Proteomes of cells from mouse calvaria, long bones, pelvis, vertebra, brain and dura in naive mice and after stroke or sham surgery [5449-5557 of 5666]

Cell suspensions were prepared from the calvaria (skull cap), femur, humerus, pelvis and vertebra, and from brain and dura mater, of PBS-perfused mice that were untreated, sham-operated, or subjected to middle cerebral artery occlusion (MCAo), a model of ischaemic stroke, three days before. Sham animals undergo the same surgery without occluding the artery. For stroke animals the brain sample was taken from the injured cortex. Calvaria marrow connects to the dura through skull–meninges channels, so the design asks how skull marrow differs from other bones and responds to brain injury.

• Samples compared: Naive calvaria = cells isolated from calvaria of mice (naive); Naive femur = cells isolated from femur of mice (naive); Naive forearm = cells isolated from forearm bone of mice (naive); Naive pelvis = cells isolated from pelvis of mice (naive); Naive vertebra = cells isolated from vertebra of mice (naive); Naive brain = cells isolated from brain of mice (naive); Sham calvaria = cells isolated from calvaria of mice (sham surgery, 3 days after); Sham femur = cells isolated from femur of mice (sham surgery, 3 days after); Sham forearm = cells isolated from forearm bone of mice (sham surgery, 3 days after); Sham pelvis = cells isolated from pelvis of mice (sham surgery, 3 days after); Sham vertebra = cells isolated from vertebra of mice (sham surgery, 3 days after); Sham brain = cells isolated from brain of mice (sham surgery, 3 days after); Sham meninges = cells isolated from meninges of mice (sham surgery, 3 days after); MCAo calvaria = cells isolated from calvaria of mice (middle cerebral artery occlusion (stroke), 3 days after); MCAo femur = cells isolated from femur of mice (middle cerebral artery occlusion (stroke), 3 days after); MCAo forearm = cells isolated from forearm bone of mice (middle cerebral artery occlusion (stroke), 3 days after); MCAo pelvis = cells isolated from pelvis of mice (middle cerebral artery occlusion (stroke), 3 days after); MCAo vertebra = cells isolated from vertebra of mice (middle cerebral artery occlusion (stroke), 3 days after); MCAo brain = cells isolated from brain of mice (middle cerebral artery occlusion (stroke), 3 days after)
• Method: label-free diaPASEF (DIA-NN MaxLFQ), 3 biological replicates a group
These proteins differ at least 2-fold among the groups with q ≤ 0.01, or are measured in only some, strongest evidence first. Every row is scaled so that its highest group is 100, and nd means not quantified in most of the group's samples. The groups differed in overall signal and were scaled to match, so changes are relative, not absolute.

| Gene name | Description | Naive calvaria | Naive femur | Naive forearm | Naive pelvis | Naive vertebra | Naive brain | Sham calvaria | Sham femur | Sham forearm | Sham pelvis | Sham vertebra | Sham brain | Sham meninges | MCAo calvaria | MCAo femur | MCAo forearm | MCAo pelvis | MCAo vertebra | MCAo brain |
| --- | --- | --- | --- | --- | --- | --- | --- | --- | --- | --- | --- | --- | --- | --- | --- | --- | --- | --- | --- | --- |
| Cep131 | Centrosomal protein of 131 kDa | nd | 48 | 54 | 44 | 44 | 24 | 90 | 31 | 100 | 95 | 88 | 81 | nd | nd | 34 | 70 | 56 | 32 | 40 |
| D8Ertd738e | Leydig cell tumor 10 kDa protein homolog | nd | 74 | 45 | 55 | 34 | nd | nd | 54 | 100 | 67 | 65 | nd | nd | 44 | nd | 69 | 63 | 40 | nd |
| Shisa7 | Protein shisa-7 | nd | nd | nd | nd | nd | 71 | nd | nd | nd | nd | nd | 94 | nd | nd | nd | nd | nd | nd | 100 |
| Max | Protein max | nd | 70 | 61 | 58 | 42 | nd | nd | 87 | 100 | 73 | 81 | 61 | nd | nd | 43 | 69 | 59 | 46 | nd |
| Plppr2 | Phospholipid phosphatase-related protein type 2 | nd | nd | nd | nd | nd | nd | nd | nd | nd | nd | nd | 100 | nd | nd | nd | nd | nd | nd | 54 |
| Acss3 | Acyl-CoA synthetase short-chain family member 3, mitochondrial | nd | 98 | 99 | 72 | 100 | nd | 62 | nd | nd | 72 | 57 | nd | nd | nd | 60 | 94 | 94 | 78 | nd |
| Itga2b | Integrin alpha-IIb | 62 | 79 | 81 | 63 | 66 | nd | 61 | 95 | 79 | 85 | 72 | nd | nd | 61 | 84 | 100 | 64 | 63 | nd |
| Slc38a5 | Sodium-coupled neutral amino acid transporter 5 | 58 | 69 | 64 | 65 | 71 | nd | nd | 58 | 55 | 45 | 45 | nd | nd | nd | 100 | 39 | 48 | 40 | nd |
| Aplp1 | Amyloid beta precursor like protein 1 | nd | nd | nd | nd | nd | 43 | nd | nd | nd | nd | nd | 57 | nd | nd | nd | nd | nd | nd | 100 |
| Slfn1 | Schlafen family member 1 | 53 | 44 | 38 | 43 | 47 | nd | 43 | 44 | 60 | 51 | 42 | nd | nd | 42 | 100 | 51 | 68 | 48 | nd |
| Srr | Serine racemase | nd | nd | nd | nd | nd | 95 | nd | nd | nd | nd | nd | 100 | nd | nd | nd | nd | nd | nd | 78 |
| Brinp1 | BMP/retinoic acid-inducible neural-specific protein 1 | nd | nd | nd | nd | nd | 100 | nd | nd | nd | nd | nd | 56 | nd | nd | nd | nd | nd | nd | 54 |
| Rbm38 | RNA-binding protein 38 | 58 | 100 | 82 | 96 | 71 | nd | 63 | 76 | 80 | 71 | 58 | nd | nd | nd | 87 | 62 | 61 | 55 | nd |
| Magt1 | Dolichyl-diphosphooligosaccharide--protein glycosyltransferase subunit MAGT1 | 98 | 55 | 68 | 64 | 82 | nd | 76 | 75 | 56 | 49 | 62 | nd | 100 | 56 | 60 | 66 | 89 | 87 | nd |
| Fgd3 | FYVE, RhoGEF and PH domain-containing protein 3 | 62 | 92 | 92 | 87 | 80 | nd | 80 | 81 | 98 | 90 | 88 | nd | nd | 58 | 100 | 95 | 99 | 76 | nd |
| Atp4a | Potassium-transporting ATPase alpha chain 1 | nd | nd | nd | nd | nd | 94 | nd | nd | nd | nd | nd | 36 | nd | nd | nd | nd | nd | nd | 100 |
| Rfc5 | Replication factor C subunit 5 | 61 | 57 | 52 | 53 | 51 | nd | 58 | 62 | 64 | 70 | 52 | nd | nd | 48 | 100 | 46 | 42 | 50 | nd |
| Fam131b | Protein FAM131B | nd | nd | nd | nd | nd | 50 | nd | nd | nd | nd | nd | 88 | nd | nd | nd | nd | nd | nd | 100 |
| Actr5 | Actin-related protein 5 | 34 | 60 | 52 | 64 | 64 | nd | 100 | 60 | 43 | 55 | 54 | nd | 63 | 92 | 54 | 69 | 53 | 49 | 46 |
| Tekt2 | Tektin-2 | nd | 41 | 53 | 40 | 44 | nd | nd | 40 | 54 | 64 | 86 | nd | nd | nd | 67 | 76 | 100 | 84 | nd |
| Gnb5 | Guanine nucleotide-binding protein subunit beta-5 | nd | nd | nd | nd | nd | 100 | nd | nd | nd | nd | nd | 55 | nd | nd | nd | nd | nd | nd | 76 |
| Fgfr1op2 | FGFR1 oncogene partner 2 homolog | 54 | 81 | 81 | 82 | 69 | 65 | 58 | 72 | 70 | 75 | 60 | 66 | nd | 48 | 54 | 74 | 72 | 63 | 100 |
| Pmp2 | Myelin P2 protein | nd | nd | nd | nd | 99 | nd | nd | nd | nd | nd | 100 | nd | nd | nd | nd | nd | nd | 63 | nd |
| Fpr2 | Formyl peptide receptor 2 | 78 | 46 | 55 | 50 | 51 | nd | 86 | 42 | 64 | 77 | 100 | nd | nd | 34 | 49 | 49 | 61 | 80 | nd |
| Rab6b | Ras-related protein Rab-6B | nd | nd | nd | nd | nd | 85 | nd | nd | nd | nd | nd | 74 | nd | nd | nd | nd | nd | nd | 100 |
| Scn1a | Sodium channel protein type 1 subunit alpha | nd | nd | nd | nd | nd | 100 | nd | nd | nd | nd | nd | 85 | nd | nd | nd | nd | nd | nd | 69 |
| Mtcl1/Mtcl3 | Microtubule cross-linking factor 1 | nd | nd | nd | nd | nd | 56 | nd | nd | nd | nd | nd | 75 | nd | nd | nd | nd | nd | nd | 100 |
| Thsd7a | Thrombospondin type-1 domain-containing protein 7A | nd | nd | nd | nd | nd | 65 | nd | nd | nd | nd | nd | 100 | nd | nd | nd | nd | nd | nd | 62 |
| Dnase2 | Deoxyribonuclease-2-alpha | 70 | 100 | 92 | 93 | 89 | nd | 91 | 80 | 84 | 81 | 82 | nd | nd | 70 | 62 | 96 | 93 | 74 | nd |
| Prrt1 | Proline-rich transmembrane protein 1 | nd | nd | nd | nd | nd | 100 | nd | nd | nd | nd | nd | 44 | nd | nd | nd | nd | nd | nd | 63 |
| Ncaph | Condensin complex subunit 2 | 63 | 83 | 81 | 88 | 62 | nd | 100 | 68 | 63 | 56 | 54 | nd | nd | 79 | 53 | 88 | 61 | 50 | nd |
| Sdc3 | Syndecan-3 | nd | nd | nd | nd | nd | 59 | nd | nd | nd | nd | nd | 82 | nd | nd | nd | nd | nd | nd | 100 |
| Wdhd1 | WD repeat and HMG-box DNA-binding protein 1 | 81 | 82 | 80 | 74 | 58 | nd | 62 | 75 | 78 | 64 | 58 | nd | nd | 50 | 100 | 73 | 74 | 50 | nd |
| Mlc1 | Membrane protein MLC1 | nd | nd | nd | nd | nd | 67 | nd | nd | nd | nd | nd | 100 | nd | nd | nd | nd | nd | nd | 70 |
| Gabrb2 | Gamma-aminobutyric acid receptor subunit beta-2 | nd | nd | 100 | nd | nd | 51 | nd | nd | nd | nd | nd | 71 | nd | nd | nd | nd | nd | nd | 48 |
| Triqk | Triple QxxK/R motif-containing protein | nd | nd | nd | nd | nd | 41 | nd | nd | nd | nd | nd | 91 | nd | nd | nd | nd | nd | nd | 100 |
| Ptprn2 | Receptor-type tyrosine-protein phosphatase N2 | nd | nd | nd | nd | nd | 74 | nd | nd | nd | nd | nd | 77 | nd | nd | nd | nd | nd | nd | 100 |
| Fes | Tyrosine-protein kinase Fes/Fps | 69 | 85 | 82 | 80 | 68 | nd | 75 | 79 | 96 | 88 | 76 | nd | nd | 93 | 95 | 100 | 97 | 92 | nd |
| Cwc22 | Pre-mRNA-splicing factor CWC22 homolog | 47 | 58 | 42 | 45 | 41 | nd | nd | 51 | 65 | 48 | 56 | nd | nd | nd | 100 | 49 | 52 | 40 | nd |
| Gabra1 | Gamma-aminobutyric acid receptor subunit alpha-1 | nd | nd | nd | nd | nd | 99 | nd | nd | nd | nd | nd | 100 | nd | nd | nd | nd | nd | nd | 78 |
| Syne3 | Nesprin-3 | 66 | 69 | 70 | 69 | 69 | nd | 79 | 67 | 70 | 78 | 60 | nd | 95 | 100 | 53 | 71 | 66 | 61 | nd |
| Itprip | Inositol 1,4,5-trisphosphate receptor-interacting protein | 87 | 83 | 68 | 82 | 60 | nd | 72 | 65 | 60 | 50 | 58 | nd | nd | 86 | 97 | 100 | 80 | 72 | nd |
| Zc3h4 | Zinc finger CCCH domain-containing protein 4 | 50 | 90 | 64 | 88 | 63 | nd | 86 | 84 | 100 | 82 | 82 | nd | 50 | nd | 90 | 80 | 70 | 44 | nd |
| Ntrk3 | NT-3 growth factor receptor | nd | nd | nd | nd | nd | 61 | nd | nd | nd | nd | nd | 74 | nd | nd | nd | nd | nd | nd | 100 |
| Tex2 | Testis-expressed protein 2 | 41 | 65 | 74 | 58 | 58 | 100 | 81 | 53 | 53 | 64 | 53 | 72 | nd | 54 | 85 | 66 | 42 | 60 | 76 |
| Chrm1 | Muscarinic acetylcholine receptor M1 | nd | nd | nd | nd | nd | 49 | nd | nd | nd | nd | nd | 100 | nd | nd | nd | nd | nd | nd | 47 |
| Sipa1 | Signal-induced proliferation-associated protein 1 | 63 | 100 | 64 | 78 | 55 | nd | 50 | 69 | 67 | 61 | 53 | nd | nd | 70 | 61 | 77 | 60 | 55 | nd |
| Swt1 | Transcriptional protein SWT1 | 51 | 79 | 83 | 66 | 59 | nd | 73 | 100 | 69 | 53 | 47 | nd | nd | 50 | 47 | 72 | 53 | 49 | nd |
| Igkc | Immunoglobulin kappa constant | 55 | 86 | 77 | 64 | 47 | nd | 62 | 58 | 66 | 58 | 54 | nd | 32 | 100 | 58 | 63 | 54 | 58 | nd |
| Lbp | Lipopolysaccharide-binding protein | 32 | 27 | 32 | 40 | 46 | 53 | 35 | 36 | 29 | 38 | 35 | 61 | nd | 28 | 29 | 25 | 37 | 37 | 100 |
| Eif2b1 | Translation initiation factor eIF2B subunit alpha | 66 | 48 | 48 | 66 | nd | nd | nd | 58 | 58 | 58 | 50 | nd | nd | nd | 100 | nd | 35 | nd | nd |
| Cpne5 | Copine-5 | nd | nd | nd | nd | nd | 73 | nd | nd | nd | nd | nd | 100 | nd | nd | nd | nd | nd | nd | 88 |
| Tyms | Thymidylate synthase | 66 | 100 | 99 | 94 | 73 | nd | 76 | 82 | 100 | 92 | 92 | nd | nd | 74 | 76 | 86 | 82 | 61 | nd |
| Rell2 | RELT-like protein 2 | nd | nd | nd | nd | nd | 47 | nd | nd | nd | nd | nd | 51 | nd | nd | nd | nd | nd | nd | 100 |
| Smarcd2 | SWI/SNF-related matrix-associated actin-dependent regulator of chromatin subfamily D member 2 | 82 | 67 | 77 | 61 | 52 | nd | 100 | 92 | 90 | 81 | 70 | nd | 60 | 83 | 100 | 69 | 79 | 75 | nd |
| Dhx16 | RNA helicase | 89 | 87 | 65 | 78 | 62 | nd | nd | 68 | 69 | 61 | 70 | nd | nd | 69 | 100 | 60 | 76 | 59 | nd |
| Apbb1ip | Amyloid beta A4 precursor protein-binding family B member 1-interacting protein | 80 | 70 | 79 | 71 | 61 | nd | 100 | 74 | 69 | 60 | 64 | 48 | nd | 99 | 39 | 93 | 80 | 59 | 50 |
| Arhgap15 | Rho GTPase-activating protein 15 | 74 | 66 | 63 | 62 | 57 | 61 | 94 | 74 | 81 | 75 | 67 | nd | nd | 62 | 92 | 100 | 93 | 82 | nd |
| Kcnip4 | Kv channel-interacting protein 4 | nd | nd | nd | nd | nd | 47 | nd | nd | nd | nd | nd | 89 | nd | nd | nd | nd | nd | nd | 100 |
| Gp1ba | Platelet glycoprotein Ib alpha chain | 66 | 100 | 94 | 80 | 88 | nd | 60 | 97 | 63 | 86 | 71 | nd | nd | 53 | 80 | 82 | 60 | 71 | nd |
| Aff4 | AF4/FMR2 family member 4 | 70 | 71 | 78 | 62 | 62 | nd | 100 | 76 | 96 | 97 | 78 | nd | nd | nd | 73 | 85 | 96 | nd | nd |
| Synpr | Synaptoporin | nd | nd | nd | nd | nd | 85 | nd | nd | nd | nd | nd | 74 | nd | nd | nd | nd | nd | nd | 100 |
| Mapkapk2 | MAP kinase-activated protein kinase 2 | 51 | 54 | 37 | 36 | 46 | nd | 47 | 56 | 59 | 64 | 53 | nd | nd | 58 | 100 | 51 | 50 | 58 | nd |
| Pfkfb4 | 6-phosphofructo-2-kinase/fructose-2,6-bisphosphatase 4 | 100 | 54 | 84 | 81 | 66 | nd | 91 | 62 | 70 | 68 | 66 | nd | nd | 90 | 82 | 74 | 74 | 61 | nd |
| Ntng2 | Netrin-G2 | nd | nd | nd | nd | nd | 100 | nd | nd | nd | nd | nd | 72 | nd | nd | nd | nd | nd | nd | 89 |
| Raver1 | Ribonucleoprotein PTB-binding 1 | 68 | 67 | 69 | 62 | 51 | nd | 100 | 55 | 75 | 71 | 69 | nd | nd | 64 | 67 | 65 | 73 | 54 | nd |
| Wnk2 | Serine/threonine-protein kinase WNK2 | nd | nd | nd | nd | nd | 71 | nd | nd | nd | nd | nd | 95 | nd | nd | nd | nd | nd | nd | 100 |
| Gp5 | Platelet glycoprotein V | 62 | 100 | 90 | 60 | 86 | nd | 70 | 70 | 60 | 62 | 62 | nd | nd | nd | 78 | 89 | 71 | 56 | nd |
| Ildr2 | Immunoglobulin-like domain-containing receptor 2 | nd | nd | nd | nd | nd | 64 | nd | nd | nd | nd | nd | 100 | 57 | nd | nd | nd | nd | nd | 84 |
| Cnr1 | Cannabinoid receptor 1 | nd | nd | nd | nd | nd | 100 | nd | nd | nd | nd | nd | 59 | nd | nd | nd | nd | nd | nd | 66 |
| Unc13a | Protein unc-13 homolog A | nd | nd | nd | nd | nd | 100 | nd | nd | nd | nd | nd | 84 | nd | nd | nd | nd | nd | nd | 74 |
| Xpc | DNA repair protein complementing XP-C cells homolog | 80 | 96 | 98 | 100 | 71 | nd | nd | 77 | 54 | 53 | 54 | nd | 37 | 78 | 55 | 48 | 51 | 46 | 62 |
| Cdh10 | Cadherin-10 | nd | nd | nd | nd | nd | 53 | nd | nd | nd | nd | nd | 66 | nd | nd | nd | nd | nd | nd | 100 |
| Lactb2 | Endoribonuclease LACTB2 | 61 | 68 | 73 | 73 | 63 | 53 | nd | 74 | 69 | 69 | 75 | 56 | 100 | 89 | 64 | 68 | 82 | 75 | 66 |
| Grm3 | Metabotropic glutamate receptor 3 | nd | nd | nd | nd | nd | 100 | nd | nd | nd | nd | nd | 68 | nd | nd | nd | nd | nd | nd | 66 |
| Atg7 | Ubiquitin-like modifier-activating enzyme ATG7 | 93 | 72 | 75 | 77 | 74 | 100 | 90 | 72 | 69 | 70 | 64 | 77 | nd | 87 | 73 | 78 | 94 | 77 | 63 |
| Xab2 | Pre-mRNA-splicing factor SYF1 | 100 | 97 | 81 | 80 | 72 | nd | 78 | 84 | 91 | 62 | 87 | nd | nd | 63 | 68 | 89 | 96 | 83 | nd |
| Shroom2 | Protein Shroom2 | nd | nd | nd | nd | nd | 56 | nd | nd | nd | nd | nd | 70 | nd | nd | nd | nd | nd | nd | 100 |
| Rin3 | Ras and Rab interactor 3 | 57 | 51 | 66 | 58 | 53 | nd | 100 | 61 | 57 | 60 | 43 | nd | nd | 36 | 82 | 56 | 61 | 55 | nd |
| Fbxl16 | F-box/LRR-repeat protein 16 | nd | nd | nd | nd | nd | 100 | nd | nd | nd | nd | nd | 69 | nd | nd | nd | nd | nd | nd | 68 |
| Akap13 | A-kinase anchor protein 13 | 65 | 100 | 77 | 77 | 76 | nd | 58 | 83 | 86 | 76 | 67 | nd | nd | 66 | 80 | 83 | 71 | 62 | nd |
| Plaur | Urokinase plasminogen activator surface receptor | 64 | 78 | 81 | 88 | 71 | nd | nd | 83 | 73 | 61 | 74 | nd | nd | 100 | 44 | 89 | 78 | 57 | nd |
| Abhd6 | Monoacylglycerol lipase ABHD6 | nd | nd | nd | nd | nd | 100 | nd | nd | nd | nd | nd | 83 | nd | nd | nd | nd | nd | nd | 67 |
| Ighm | Immunoglobulin heavy constant mu | 98 | 57 | 56 | 47 | 41 | nd | 86 | 65 | 37 | 55 | 40 | nd | 37 | 100 | 77 | 71 | 82 | 52 | nd |
| Crym | Ketimine reductase mu-crystallin | nd | nd | nd | nd | nd | 83 | nd | nd | nd | nd | nd | 100 | nd | nd | nd | nd | nd | nd | 90 |
| Pilra | Paired immunoglobulin-like type 2 receptor alpha | 71 | 66 | 74 | 89 | 69 | nd | 78 | 54 | 90 | 79 | 100 | nd | nd | 86 | 45 | 91 | 68 | 56 | nd |
| Pex5l | PEX5-related protein | nd | nd | nd | nd | nd | 85 | nd | nd | nd | nd | nd | 86 | nd | nd | nd | nd | nd | nd | 100 |
| Vip | VIP peptides | nd | nd | nd | nd | nd | 52 | nd | nd | nd | nd | nd | 70 | nd | nd | nd | nd | nd | nd | 100 |
| Syt3 | Synaptotagmin-3 | nd | nd | nd | nd | nd | 85 | nd | nd | nd | nd | nd | 72 | nd | nd | nd | nd | nd | nd | 100 |
| Dlgap2 | Disks large-associated protein 2 | nd | nd | nd | nd | nd | 65 | nd | nd | nd | nd | nd | 76 | nd | nd | nd | nd | nd | nd | 100 |
| Coro2b | Coronin-2B | nd | nd | nd | nd | nd | 100 | nd | nd | nd | nd | nd | 90 | nd | nd | nd | nd | nd | nd | 82 |
| Cacna1a | Voltage-dependent P/Q-type calcium channel subunit alpha-1A | nd | nd | nd | nd | nd | 67 | nd | nd | nd | nd | nd | 100 | nd | nd | nd | nd | nd | nd | 72 |
| Prickle2 | Prickle-like protein 2 | nd | nd | nd | nd | nd | 89 | nd | nd | nd | nd | nd | 78 | nd | nd | nd | nd | nd | nd | 100 |
| Nwd2 | NACHT and WD repeat domain-containing protein 2 | nd | nd | nd | nd | nd | 89 | nd | nd | nd | nd | nd | 75 | nd | nd | 100 | 59 | 53 | nd | 55 |
| Sv2b | Synaptic vesicle glycoprotein 2B | nd | nd | nd | nd | nd | 100 | nd | nd | nd | nd | nd | 100 | nd | nd | nd | nd | nd | nd | 89 |
| Pcnt | Pericentrin | 78 | 90 | 82 | 86 | 69 | nd | nd | 70 | 81 | 69 | 70 | 29 | nd | nd | 100 | 59 | 71 | 59 | 53 |
| Bles03 | UPF0696 protein C11orf68 homolog | 78 | 75 | 84 | 92 | 76 | 98 | 67 | 70 | 77 | 78 | 59 | 100 | nd | 75 | 58 | 71 | 60 | 61 | 100 |
| Plxnd1 | Plexin-D1 | nd | nd | nd | nd | nd | 98 | nd | nd | nd | nd | nd | 100 | nd | nd | nd | nd | nd | nd | 83 |
| Hip1r | Huntingtin-interacting protein 1-related protein | 61 | 75 | 66 | 70 | 62 | 82 | 73 | 78 | 79 | 78 | 57 | 100 | nd | 64 | 66 | 77 | 68 | 53 | 82 |
| Fcn2 | Ficolin-2 | 63 | 68 | 70 | 78 | 70 | nd | 51 | 100 | 83 | 61 | 72 | nd | nd | 89 | 58 | 69 | 85 | 82 | nd |
| Cep63 | Centrosomal protein of 63 kDa | 74 | 84 | 83 | 68 | 67 | nd | 73 | 65 | 53 | 50 | 61 | nd | nd | 98 | 63 | 100 | 83 | 75 | nd |
| Syt12 | Synaptotagmin-12 | nd | nd | nd | nd | nd | 82 | nd | nd | nd | nd | nd | 85 | nd | nd | nd | nd | nd | nd | 100 |
| Igsf21 | Immunoglobulin superfamily member 21 | nd | nd | nd | nd | nd | 59 | nd | nd | nd | nd | nd | 59 | nd | nd | nd | nd | nd | nd | 100 |
| Ccdc82 | Coiled-coil domain-containing protein 82 | 72 | 79 | 80 | 66 | 76 | nd | nd | 64 | 53 | 50 | nd | nd | nd | 98 | 66 | 100 | 83 | 75 | nd |
| Slc25a27 | Mitochondrial uncoupling protein 4 | nd | nd | nd | nd | nd | 100 | nd | nd | nd | nd | nd | 76 | nd | nd | nd | nd | nd | nd | 65 |
| Sell | L-selectin | 76 | 78 | 69 | 82 | 64 | nd | 83 | 72 | 80 | 94 | 71 | nd | nd | 51 | 54 | 87 | 100 | 82 | nd |
| Ptpn7 | Tyrosine-protein phosphatase non-receptor type 7 | 58 | 59 | 56 | 53 | 53 | nd | 87 | 69 | 61 | 61 | 67 | nd | nd | 100 | 90 | 67 | 70 | 65 | nd |
| Smc4 | Structural maintenance of chromosomes protein 4 | 48 | 66 | 61 | 61 | 49 | 100 | 47 | 63 | 61 | 63 | 52 | 32 | nd | 61 | 55 | 65 | 53 | 51 | 45 |
| Tanc2 | Protein TANC2 | nd | nd | nd | nd | nd | 100 | nd | nd | nd | nd | nd | 81 | nd | nd | nd | nd | nd | nd | 68 |